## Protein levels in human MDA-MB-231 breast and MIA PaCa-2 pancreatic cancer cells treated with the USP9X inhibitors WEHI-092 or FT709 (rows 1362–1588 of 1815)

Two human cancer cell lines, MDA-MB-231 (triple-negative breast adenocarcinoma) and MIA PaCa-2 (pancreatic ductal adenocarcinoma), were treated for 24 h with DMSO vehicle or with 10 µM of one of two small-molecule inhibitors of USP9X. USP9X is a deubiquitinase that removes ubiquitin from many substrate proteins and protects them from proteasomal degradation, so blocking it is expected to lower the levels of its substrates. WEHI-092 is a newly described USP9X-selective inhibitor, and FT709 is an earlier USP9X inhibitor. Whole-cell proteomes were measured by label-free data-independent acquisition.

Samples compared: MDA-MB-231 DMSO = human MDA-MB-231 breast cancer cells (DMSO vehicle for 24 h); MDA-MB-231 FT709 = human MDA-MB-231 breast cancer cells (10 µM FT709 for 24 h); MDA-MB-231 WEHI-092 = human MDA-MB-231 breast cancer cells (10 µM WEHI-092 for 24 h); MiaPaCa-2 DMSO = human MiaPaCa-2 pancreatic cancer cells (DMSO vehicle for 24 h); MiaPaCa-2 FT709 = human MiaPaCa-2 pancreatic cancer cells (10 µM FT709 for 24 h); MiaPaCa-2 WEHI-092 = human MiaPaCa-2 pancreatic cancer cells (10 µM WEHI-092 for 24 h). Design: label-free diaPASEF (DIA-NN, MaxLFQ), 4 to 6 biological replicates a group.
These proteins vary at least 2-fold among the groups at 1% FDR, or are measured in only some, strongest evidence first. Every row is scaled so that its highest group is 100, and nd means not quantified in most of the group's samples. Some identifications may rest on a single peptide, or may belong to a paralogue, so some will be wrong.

| Symbol | Protein | MDA-MB-231 DMSO | MDA-MB-231 FT709 | MDA-MB-231 WEHI-092 | MiaPaCa-2 DMSO | MiaPaCa-2 FT709 | MiaPaCa-2 WEHI-092 |
| --- | --- | --- | --- | --- | --- | --- | --- |
| MCAT | Malonyl-CoA-acyl carrier protein transacylase, mitochondrial | 41 | 42 | 55 | 100 | 100 | 99 |
| PLEKHF2 | Pleckstrin homology domain-containing family F member 2 | 98 | 93 | 100 | 51 | 51 | 42 |
| CEP55 | Centrosomal protein of 55 kDa | 100 | 43 | 46 | 40 | 33 | 28 |
| DCP1B | mRNA-decapping enzyme 1B | 34 | nd | 31 | 100 | 83 | 70 |
| MCL1 | Induced myeloid leukemia cell differentiation protein Mcl-1 | 63 | 48 | 48 | 95 | 100 | 96 |
| TXNRD3 | Thioredoxin reductase 3 | 53 | 48 | 53 | 99 | 93 | 100 |
| FZD6 | Frizzled-6 | 100 | 97 | 74 | 41 | 48 | 31 |
| MAPRE3 | Microtubule-associated protein RP/EB family member 3 | 49 | 38 | 48 | 93 | 77 | 100 |
| CHML | Rab proteins geranylgeranyltransferase component A 2 | 92 | 100 | 88 | 40 | 35 | 33 |
| PUDP | Pseudouridine-5'-phosphatase | 57 | 49 | 52 | 100 | 94 | 83 |
| CAB39L/CAB39 | Calcium-binding protein 39-like | 100 | 87 | 84 | 47 | 47 | 43 |
| FYTTD1 | UAP56-interacting factor | 46 | 53 | 72 | 73 | 84 | 100 |
| ABHD6 | Monoacylglycerol lipase ABHD6 | 80 | 79 | 100 | 33 | 40 | nd |
| WDR13 | WD repeat-containing protein 13 | 60 | 57 | 46 | 100 | 95 | 76 |
| SAP30 | Histone deacetylase complex subunit SAP30 | 71 | 75 | 100 | 43 | 45 | 62 |
| FARP2 | FERM, ARHGEF and pleckstrin domain-containing protein 2 | 57 | 48 | 40 | 100 | 82 | 83 |
| TNFRSF21 | Tumor necrosis factor receptor superfamily member 21 | 100 | 93 | 81 | nd | 24 | nd |
| RNF126 | E3 ubiquitin-protein ligase RNF126 | 100 | 82 | 89 | 59 | 45 | 53 |
| OPLAH | 5-oxoprolinase | 52 | 42 | 46 | 100 | 94 | 91 |
| MASTL | Serine/threonine-protein kinase greatwall | 100 | 86 | 97 | 27 | nd | 46 |
| TENT2 | Poly(A) RNA polymerase GLD2 | 44 | 47 | 45 | 83 | 94 | 100 |
| SORT1 | Sortilin | 93 | 87 | 100 | 41 | 54 | 39 |
| EXTL2 | Exostosin-like 2 | 82 | 73 | 100 | 48 | 55 | 50 |
| NEDD8 | Ubiquitin-like protein NEDD8 | 100 | 87 | 92 | 50 | 55 | 46 |
| RGL2 | Ral guanine nucleotide dissociation stimulator-like 2 | 100 | 100 | 83 | nd | 32 | nd |
| KLHDC4 | Kelch domain-containing protein 4 | 40 | 42 | 44 | 100 | 86 | 62 |
| TTC5 | Tetratricopeptide repeat protein 5 | 96 | 94 | 100 | 50 | 49 | 72 |
| EZH2 | Histone-lysine N-methyltransferase EZH2 | 99 | 100 | 93 | 49 | 56 | 60 |
| CLCN6 | H(+)/Cl(-) exchange transporter 6 | 43 | 44 | 48 | 77 | 100 | 83 |
| DCTN6 | Dynactin subunit 6 | 97 | 100 | 97 | 65 | 59 | 44 |
| RAB38/RAB32 | Ras-related protein Rab-38 | 49 | 59 | 64 | 98 | 100 | 100 |
| FOSL1 | Fos-related antigen 1 | 75 | 83 | 100 | 29 | 42 | nd |
| SMIM8 | Small integral membrane protein 8 | nd | 44 | 60 | 88 | 88 | 100 |
| FAM169A | Soluble lamin-associated protein of 75 kDa | 39 | 45 | 39 | 100 | 89 | 80 |
| OAS3 | 2'-5'-oligoadenylate synthase 3 | 89 | 100 | 79 | 32 | 41 | 47 |
| ZDHHC14 | Palmitoyltransferase ZDHHC14 | 65 | 40 | 59 | 99 | 100 | 95 |
| PFDN1 | Prefoldin subunit 1 | 74 | 100 | 90 | 39 | 41 | 47 |
| RHOB | Rho-related GTP-binding protein RhoB | 59 | 48 | 62 | 91 | 100 | 84 |
| DNAJB2 | DnaJ homolog subfamily B member 2 | 60 | 47 | 35 | 79 | 98 | 100 |
| EEF1AKMT4 | EEF1A lysine methyltransferase 4 | 48 | 49 | 50 | 100 | 83 | 90 |
| TAPT1 | Transmembrane anterior posterior transformation protein 1 homolog | 90 | 82 | 100 | 56 | 52 | 39 |
| PEA15 | Astrocytic phosphoprotein PEA-15 | 100 | 71 | 80 | 49 | 42 | 44 |
| SNX14 | Sorting nexin-14 | 49 | 45 | 50 | 86 | 85 | 100 |
| COQ7 | NADPH-dependent 3-demethoxyubiquinone 3-hydroxylase, mitochondrial | nd | 40 | 43 | 100 | 97 | 98 |
| XPR1 | Solute carrier family 53 member 1 | 50 | 47 | 59 | 75 | 80 | 100 |
| AKAP11 | A-kinase anchor protein 11 | 100 | 89 | 92 | 55 | 50 | 29 |
| RBM45 | RNA-binding protein 45 | 47 | 48 | 44 | 96 | 86 | 100 |
| ZNF428 | Zinc finger protein 428 | 100 | 92 | 60 | 71 | 47 | 35 |
| PDK1 | [Pyruvate dehydrogenase (acetyl-transferring)] kinase isozyme 1, mitochondrial | 43 | 48 | 58 | 86 | 100 | 98 |
| C1orf226 | Uncharacterized protein C1orf226 | 49 | 41 | 45 | 95 | 100 | 97 |
| TOR3A | Torsin-3A | 45 | 56 | 47 | 80 | 100 | 91 |
| CDC45 | Cell division control protein 45 homolog | 94 | 100 | 99 | 49 | 40 | nd |
| AHCYL2 | Adenosylhomocysteinase 3 | 47 | 50 | 59 | 82 | 86 | 100 |
| DYNLRB1 | Dynein light chain roadblock-type 1 | 99 | 100 | 92 | 65 | 58 | 46 |
| TRMT61B | tRNA (adenine(58)-N(1))-methyltransferase, mitochondrial | 34 | 56 | 50 | 78 | 82 | 100 |
| MMADHC | Cobalamin trafficking protein CblD | 100 | 87 | 81 | 35 | 46 | 45 |
| PIR | Pirin | 49 | 50 | 47 | 100 | 87 | 81 |
| RBM24 | RNA-binding protein 24 | 98 | 86 | 100 | 72 | 50 | 67 |
| LYRM7 | Complex III assembly factor LYRM7 | 48 | 50 | 52 | 82 | 91 | 100 |
| CBX2 | Chromobox protein homolog 2 | 98 | 100 | 90 | 30 | nd | nd |
| HIP1 | Huntingtin-interacting protein 1 | 47 | 48 | 49 | 92 | 100 | 93 |
| TSPAN9 | Tetraspanin-9 | 82 | 100 | 83 | 37 | 46 | 60 |
| TTC39B | Tetratricopeptide repeat protein 39B | 36 | nd | nd | 80 | 83 | 100 |
| CDC42EP4 | Cdc42 effector protein 4 | 100 | 89 | 77 | 86 | 39 | nd |
| SAT2 | Thialysine N-epsilon-acetyltransferase | 43 | 48 | 45 | 100 | 88 | 95 |
| RPL22L1 | Ribosomal protein eL22-like | 88 | 100 | 72 | 45 | 63 | 44 |
| RPLP2 | Large ribosomal subunit protein P2 | 100 | 91 | 91 | 63 | 59 | 48 |
| MACO1 | Macoilin | 75 | 63 | 100 | 40 | 41 | 58 |
| ZC3H8 | Zinc finger CCCH domain-containing protein 8 | 42 | 56 | 54 | 88 | 100 | 74 |
| STK4 | Serine/threonine-protein kinase 4 | 100 | 83 | 96 | 60 | 50 | 61 |
| GPSM1 | G-protein-signaling modulator 1 | 46 | 52 | 52 | 94 | 97 | 100 |
| IFT122 | Intraflagellar transport protein 122 homolog | 48 | 33 | 38 | 86 | 82 | 100 |
| C3 | Complement C3 | 33 | 50 | 37 | 100 | 84 | 79 |
| GINS1 | DNA replication complex GINS protein PSF1 | 100 | 90 | 83 | 45 | 55 | 60 |
| DHRSX | Polyprenol dehydrogenase | 31 | 40 | 41 | 74 | 88 | 100 |
| TRERF1 | Transcriptional-regulating factor 1 | 100 | 95 | 78 | 51 | 51 | 44 |
| MRPL54 | Large ribosomal subunit protein mL54 | 61 | 66 | 50 | 92 | 100 | 96 |
| C3orf38 | Uncharacterized protein C3orf38 | 87 | 87 | 100 | 54 | 45 | 42 |
| TGFB1I1 | Transforming growth factor beta-1-induced transcript 1 protein | 100 | 80 | 66 | 49 | 45 | 37 |
| PSMB10 | Proteasome subunit beta type-10 | 100 | 96 | 82 | nd | 42 | nd |
| PARP12 | Protein mono-ADP-ribosyltransferase PARP12 | 100 | 81 | 77 | 43 | 34 | 42 |
| NUDT15 | Nucleotide triphosphate diphosphatase NUDT15 | 96 | 100 | 81 | 60 | 56 | 48 |
| CD68 | Macrosialin | 100 | 80 | 98 | 34 | 41 | 39 |
| CHAF1A | Chromatin assembly factor 1 subunit A | 95 | 98 | 100 | 45 | 54 | 44 |
| RNF170 | E3 ubiquitin-protein ligase RNF170 | 51 | 44 | 47 | 100 | 97 | 65 |
| CHMP2B | Charged multivesicular body protein 2b | 100 | 56 | 74 | 85 | 50 | 50 |
| TIMELESS | Protein timeless homolog | 100 | 89 | 80 | 44 | 41 | nd |
| PIK3CA | Phosphatidylinositol 4,5-bisphosphate 3-kinase catalytic subunit alpha isoform | 100 | 97 | 95 | 56 | 63 | 49 |
| CDK14/CDK16 | Cyclin-dependent kinase 14 | 30 | 33 | 28 | 80 | 93 | 100 |
| SAMD1 | Sterile alpha motif domain-containing protein 1 | 100 | 93 | 79 | 50 | 44 | 43 |
| SYNJ2 | Synaptojanin-2 | 100 | 85 | 72 | 40 | 45 | 39 |
| EPHB2 | Ephrin type-B receptor 2 | 100 | 94 | 94 | 41 | 50 | 59 |
| RETREG3 | Reticulophagy regulator 3 | 96 | 95 | 100 | 58 | 42 | 47 |
| PTPN14 | Tyrosine-protein phosphatase non-receptor type 14 | 100 | 77 | 70 | 39 | 50 | 40 |
| LRIF1 | Ligand-dependent nuclear receptor-interacting factor 1 | 48 | 57 | 50 | 70 | 79 | 100 |
| BAZ2B | Bromodomain adjacent to zinc finger domain protein 2B | 50 | 55 | 52 | 93 | 96 | 100 |
| GGTLC3/GGT1 | Glutathione hydrolase light chain 3 | 29 | 45 | nd | 100 | 84 | 62 |
| XYLB | Xylulose kinase | 44 | 51 | 43 | 71 | 93 | 100 |
| RBX1 | E3 ubiquitin-protein ligase RBX1 | 100 | 85 | 79 | 68 | 57 | 44 |
| UGCG | Ceramide glucosyltransferase | 89 | 100 | 85 | 41 | 51 | 51 |
| LAMB3 | Laminin subunit beta-3 | 75 | 74 | 100 | 41 | nd | nd |
| CLN5 | Bis(monoacylglycero)phosphate synthase CLN5 | 48 | 40 | 56 | 95 | 76 | 100 |
| FAM8A1 | Protein FAM8A1 | 46 | 43 | 66 | 97 | 91 | 100 |
| TEAD1 | Transcriptional enhancer factor TEF-1 | 100 | 97 | 84 | 54 | 45 | 33 |
| LENG1 | Leukocyte receptor cluster member 1 | 98 | 100 | 100 | 47 | 52 | nd |
| PRKAR2B | cAMP-dependent protein kinase type II-beta regulatory subunit | 41 | 51 | 48 | 100 | 84 | 83 |
| PIP5K1A | Phosphatidylinositol 4-phosphate 5-kinase type-1 alpha | 78 | 94 | 100 | 48 | 76 | 70 |
| TMEM208 | Transmembrane protein 208 | 41 | 50 | 39 | 63 | 84 | 100 |
| PAXX | Protein PAXX | 100 | 82 | 87 | 51 | 45 | 54 |
| DOCK5 | Dedicator of cytokinesis protein 5 | 100 | 96 | 90 | 48 | 53 | 40 |
| ATG101 | Autophagy-related protein 101 | 54 | 46 | 50 | 77 | 83 | 100 |
| MLPH | Melanophilin | 74 | 40 | 42 | 100 | 60 | 59 |
| JMY | Junction-mediating and -regulatory protein | 39 | 67 | 42 | 67 | 74 | 100 |
| WDR54 | WD repeat-containing protein 54 | 100 | 98 | 92 | 47 | 42 | 48 |
| RXRA/RXRB | Retinoic acid receptor RXR-alpha | 85 | 100 | 73 | 50 | 48 | 55 |
| TMEM164 | Transmembrane protein 164 | 95 | 100 | 93 | 55 | 46 | 39 |
| PLD2 | Phospholipase D2 | 51 | 49 | 45 | 100 | 93 | 91 |
| LSM3 | U6 snRNA-associated Sm-like protein LSm3 | 100 | 95 | 89 | 70 | 68 | 49 |
| S100A6 | Protein S100-A6 | 96 | 82 | 100 | 46 | 48 | 49 |
| CDCA2 | Cell division cycle-associated protein 2 | 99 | 96 | 100 | 38 | 47 | 63 |
| PTAR1 | Protein prenyltransferase alpha subunit repeat-containing protein 1 | 96 | 100 | 100 | 55 | 47 | 48 |
| HERC5 | E3 ISG15--protein ligase HERC5 | 100 | 94 | 81 | 47 | 37 | nd |
| CDK2AP1 | Cyclin-dependent kinase 2-associated protein 1 | 100 | 88 | 63 | 35 | 38 | nd |
| OBSL1 | Obscurin-like protein 1 | 100 | 92 | 73 | 36 | nd | nd |
| RNF169 | E3 ubiquitin-protein ligase RNF169 | 87 | 100 | 94 | 40 | 45 | 47 |
| FAM111B | Serine protease FAM111B | 51 | 54 | 47 | 34 | 54 | 100 |
| ANGEL2 | Protein angel homolog 2 | 71 | 61 | 44 | 100 | 91 | 100 |
| SEPSECS | O-phosphoseryl-tRNA(Sec) selenium transferase | 54 | 34 | 44 | 72 | 100 | 95 |
| TSPAN4 | Tetraspanin-4 | 94 | 100 | 81 | 39 | nd | nd |
| TGFB1 | Transforming growth factor beta-1 proprotein | 100 | 90 | 94 | 53 | 50 | 44 |
| NUDT16L1 | Tudor-interacting repair regulator protein | 96 | 96 | 100 | 57 | 49 | 52 |
| BCL7B | B-cell CLL/lymphoma 7 protein family member B | 100 | 85 | 77 | 48 | 51 | 43 |
| SPO11 | Meiotic recombination protein SPO11 | 99 | nd | 100 | nd | nd | 36 |
| C15orf40 | UPF0235 protein C15orf40 | 100 | 69 | 77 | 43 | 38 | 50 |
| SSH1 | Protein phosphatase Slingshot homolog 1 | 100 | 99 | 60 | 62 | 30 | nd |
| NAGLU | Alpha-N-acetylglucosaminidase | 90 | 100 | 95 | 62 | 46 | 44 |
| PCCA | Propionyl-CoA carboxylase alpha chain, mitochondrial | 56 | 45 | 55 | 100 | 96 | 94 |
| FAIM | Fas apoptotic inhibitory molecule 1 | 71 | 58 | 41 | 100 | 89 | 74 |
| SHISA2 | Protein shisa-2 homolog | 100 | 67 | 30 | nd | nd | nd |
| CLEC2B | C-type lectin domain family 2 member B | 34 | nd | 53 | 100 | 89 | 83 |
| EXT2 | Exostosin-2 | 86 | 93 | 100 | 58 | 41 | 61 |
| AREG | Amphiregulin | 34 | 41 | 44 | 72 | 91 | 100 |
| BDH2 | Dehydrogenase/reductase SDR family member 6 | 87 | 97 | 100 | nd | 21 | nd |
| GALNT6 | Polypeptide N-acetylgalactosaminyltransferase 6 | 93 | 84 | 100 | 47 | 57 | 45 |
| PRSS1 | Serine protease 1 | 41 | 43 | 40 | 76 | 93 | 100 |
| MAOA | Amine oxidase [flavin-containing] A | 74 | 84 | 100 | nd | nd | nd |
| NBEAL1 | Neurobeachin-like protein 1 | 45 | 41 | 38 | 78 | 71 | 100 |
| SLC25A32 | Solute carrier family 25 member 32 | 70 | 85 | 100 | 48 | 52 | 56 |
| ZNF629 | Zinc finger protein 629 | 47 | 51 | 53 | 100 | 97 | 92 |
| ITGB2 | Integrin beta-2 | 96 | 100 | 63 | 33 | 37 | 31 |
| SLC26A2 | Sulfate transporter | 88 | 100 | 88 | 47 | 50 | 52 |
| ACTN2 | Alpha-actinin-2 | 36 | 75 | 58 | 73 | 88 | 100 |
| PAPOLG | Poly(A) polymerase gamma | 90 | 95 | 100 | 52 | 50 | 46 |
| TPCN1 | Two pore channel protein 1 | 93 | 100 | 91 | 60 | 39 | 57 |
| ATG2A | Autophagy-related protein 2 homolog A | 80 | 77 | 100 | 41 | 48 | 63 |
| FUT8 | Alpha-(1,6)-fucosyltransferase | 99 | 100 | 99 | 43 | 46 | 54 |
| CCDC85C | Coiled-coil domain-containing protein 85C | 100 | 77 | 74 | 40 | nd | nd |
| KIF16B | Kinesin-like protein KIF16B | 24 | nd | nd | 100 | 21 | nd |
| FKBP7 | Peptidyl-prolyl cis-trans isomerase FKBP7 | 74 | 82 | 100 | 42 | nd | nd |
| NKIRAS1 | NF-kappa-B inhibitor-interacting Ras-like protein 1 | 83 | 65 | 100 | 39 | 34 | nd |
| ARHGAP10 | Rho GTPase-activating protein 10 | 99 | 98 | 100 | 40 | 78 | nd |
| PIK3CD/PIK3CB | Phosphatidylinositol 4,5-bisphosphate 3-kinase catalytic subunit delta isoform | 88 | 100 | 84 | 43 | 54 | nd |
| RTKN | Rhotekin | 100 | 90 | 79 | 53 | 39 | nd |
| CEP85 | Centrosomal protein of 85 kDa | 100 | 90 | 92 | 31 | 64 | nd |
| PHF19 | PHD finger protein 19 | 95 | 100 | 52 | nd | nd | 28 |
| L1RE1 | LINE-1 retrotransposable element ORF1 protein | 48 | nd | 46 | 100 | 83 | 82 |
| CENPQ | Centromere protein Q | 85 | 100 | 96 | 43 | 44 | 61 |
| NUDT8 | Mitochondrial coenzyme A diphosphatase NUDT8 | 48 | 63 | 34 | 81 | 79 | 100 |
| CEP170B | Centrosomal protein of 170 kDa protein B | 59 | 30 | 52 | 100 | 68 | 86 |
| SLC25A33 | Solute carrier family 25 member 33 | 57 | 49 | 59 | 89 | 100 | 95 |
| ADAT2 | tRNA-specific adenosine deaminase 2 | 38 | 43 | 43 | 79 | 76 | 100 |
| CHTF8 | Chromosome transmission fidelity protein 8 homolog | 100 | 83 | 94 | 31 | nd | nd |
| ASPM | Abnormal spindle-like microcephaly-associated protein | 94 | 95 | 100 | 65 | 34 | nd |
| SMIM11 | Small integral membrane protein 11 | 32 | 45 | 47 | 63 | 100 | 62 |
| BRAP | BRCA1-associated protein | 100 | 63 | 80 | 73 | 36 | 31 |
| REEP6 | Receptor expression-enhancing protein 6 | 50 | 54 | 54 | 89 | 88 | 100 |
| TMEM181 | Transmembrane protein 181 | 52 | 58 | 48 | 100 | 93 | 86 |
| UBL3 | Ubiquitin-like protein 3 | 82 | 100 | 90 | 39 | 40 | 53 |
| GTF2A1 | Transcription initiation factor IIA subunit 1 | 100 | 94 | 74 | 56 | 51 | 47 |
| TFAP4 | Transcription factor AP-4 | 69 | 100 | 79 | 25 | nd | nd |
| COQ10B | Coenzyme Q-binding protein COQ10 homolog B, mitochondrial | nd | nd | 34 | 66 | 100 | 91 |
| MMS22L | Protein MMS22-like | 92 | 95 | 100 | 50 | 45 | 63 |
| CLDN1 | Claudin-1 | nd | nd | nd | 51 | 87 | 100 |
| NFYA | Nuclear transcription factor Y subunit alpha | 83 | 98 | 100 | 55 | 41 | 59 |
| PMF1 | Polyamine-modulated factor 1 | 100 | 75 | 83 | 41 | 57 | nd |
| NDEL1/NDE1 | Nuclear distribution protein nudE-like 1 | 100 | 81 | 79 | 58 | 52 | 49 |
| SPDL1 | Protein Spindly | 86 | 91 | 100 | 45 | 35 | nd |
| BNIP3L/BNIP3 | BCL2/adenovirus E1B 19 kDa protein-interacting protein 3-like | 85 | 84 | 100 | 42 | 69 | 72 |
| MED18 | Mediator of RNA polymerase II transcription subunit 18 | 100 | 93 | 85 | 56 | 46 | nd |
| TXNDC15 | Thioredoxin domain-containing protein 15 | 99 | 100 | 94 | 70 | 61 | 49 |
| HMGN2 | Non-histone chromosomal protein HMG-17 | 93 | 100 | 76 | 51 | 52 | 44 |
| KLC4 | Kinesin light chain 4 | 90 | 100 | 90 | 34 | 37 | 33 |
| DPH3 | Diphthamide biosynthesis protein 3 | 80 | 89 | 100 | 27 | nd | nd |
| AMZ2 | Archaemetzincin-2 | 53 | 46 | 58 | 100 | 80 | 76 |
| PNISR | Arginine/serine-rich protein PNISR | 71 | 62 | 49 | 91 | 100 | nd |
| CASP4 | Caspase-4 | 100 | 68 | 70 | 56 | 56 | 44 |
| PFDN5 | Prefoldin subunit 5 | 86 | 93 | 100 | 46 | 51 | 47 |
| EPM2AIP1 | EPM2A-interacting protein 1 | 91 | 81 | 100 | 44 | 52 | 60 |
| SPATA20 | Spermatogenesis-associated protein 20 | 58 | 62 | 45 | 96 | 80 | 100 |
| NEK3 | Serine/threonine-protein kinase Nek3 | 31 | nd | 100 | 98 | 91 | 87 |
| SLC20A2 | Sodium-dependent phosphate transporter 2 | 51 | 50 | 46 | 77 | 100 | 77 |
| CCDC117 | Coiled-coil domain-containing protein 117 | 44 | 50 | 56 | 100 | 100 | 95 |
| RHBDD1 | Rhomboid-related protein 4 | 44 | 62 | 43 | 87 | 100 | 97 |
| TSR2 | Pre-rRNA-processing protein TSR2 homolog | 100 | 89 | 100 | 56 | 45 | 43 |
| SORBS2 | Sorbin and SH3 domain-containing protein 2 | 89 | 100 | 81 | 40 | 54 | nd |
| EIF4ENIF1 | Eukaryotic translation initiation factor 4E transporter | 62 | 41 | 55 | 100 | 72 | 79 |
| ARHGAP21 | Rho GTPase-activating protein 21 | 97 | 100 | 100 | 48 | 46 | 42 |
| SLC43A1 | Large neutral amino acids transporter small subunit 3 | nd | nd | 35 | 100 | 98 | 100 |
| PIMREG | Protein PIMREG | 100 | 66 | 63 | 36 | nd | nd |
| KISS1 | Metastasis-suppressor KiSS-1 | 48 | 75 | 100 | nd | nd | nd |
| PDK3 | [Pyruvate dehydrogenase (acetyl-transferring)] kinase isozyme 3, mitochondrial | 62 | 51 | 43 | 100 | 98 | 86 |
| PPIF/PPIE | Peptidyl-prolyl cis-trans isomerase F, mitochondrial | 46 | 63 | 61 | 91 | 100 | 100 |
| SUV39H1 | Histone-lysine N-methyltransferase SUV39H1 | 78 | 67 | 51 | 38 | 100 | nd |
| ST6GALNAC4 | Alpha-N-acetyl-neuraminyl-2,3-beta-galactosyl-1,3-N-acetyl-galactosaminide alpha-2,6-sialyltransferase | 49 | 47 | 42 | 100 | 91 | 89 |
| PLA2G15 | Lysosomal phospholipase A and acyltransferase | 46 | 58 | 56 | 100 | 65 | 97 |
| CPS1 | Carbamoyl-phosphate synthase [ammonia], mitochondrial | 68 | 54 | 49 | 95 | 100 | 76 |
| MIEF1 | Mitochondrial ribosome and complex I assembly factor AltMIEF1 | 46 | 55 | 57 | 70 | 82 | 100 |
| TAB2 | TGF-beta-activated kinase 1 and MAP3K7-binding protein 2 | 95 | 100 | 85 | 40 | 95 | 70 |
| MAF1 | Repressor of RNA polymerase III transcription MAF1 homolog | 95 | 100 | 82 | 56 | 43 | nd |
| JAM3 | Junctional adhesion molecule C | nd | nd | 39 | 81 | 100 | 96 |
| MANBA/XPNPEP1 | Beta-mannosidase | 45 | 68 | 60 | 68 | 75 | 100 |
| NECTIN3 | Nectin-3 | 86 | 100 | 70 | 47 | 42 | nd |
| CDK17 | Cyclin-dependent kinase 17 | 100 | 83 | 92 | 46 | nd | nd |
| GIGYF1 | GRB10-interacting GYF protein 1 | 50 | 67 | 60 | 100 | 81 | 91 |
| ZDHHC9 | Palmitoyltransferase ZDHHC9 | 45 | 59 | 71 | 83 | 100 | 98 |
| CSNK1G1 | Casein kinase I isoform gamma-1 | 46 | 53 | 65 | 88 | 83 | 100 |
| SIAE | Sialate O-acetylesterase | 48 | 48 | 42 | 95 | 90 | 100 |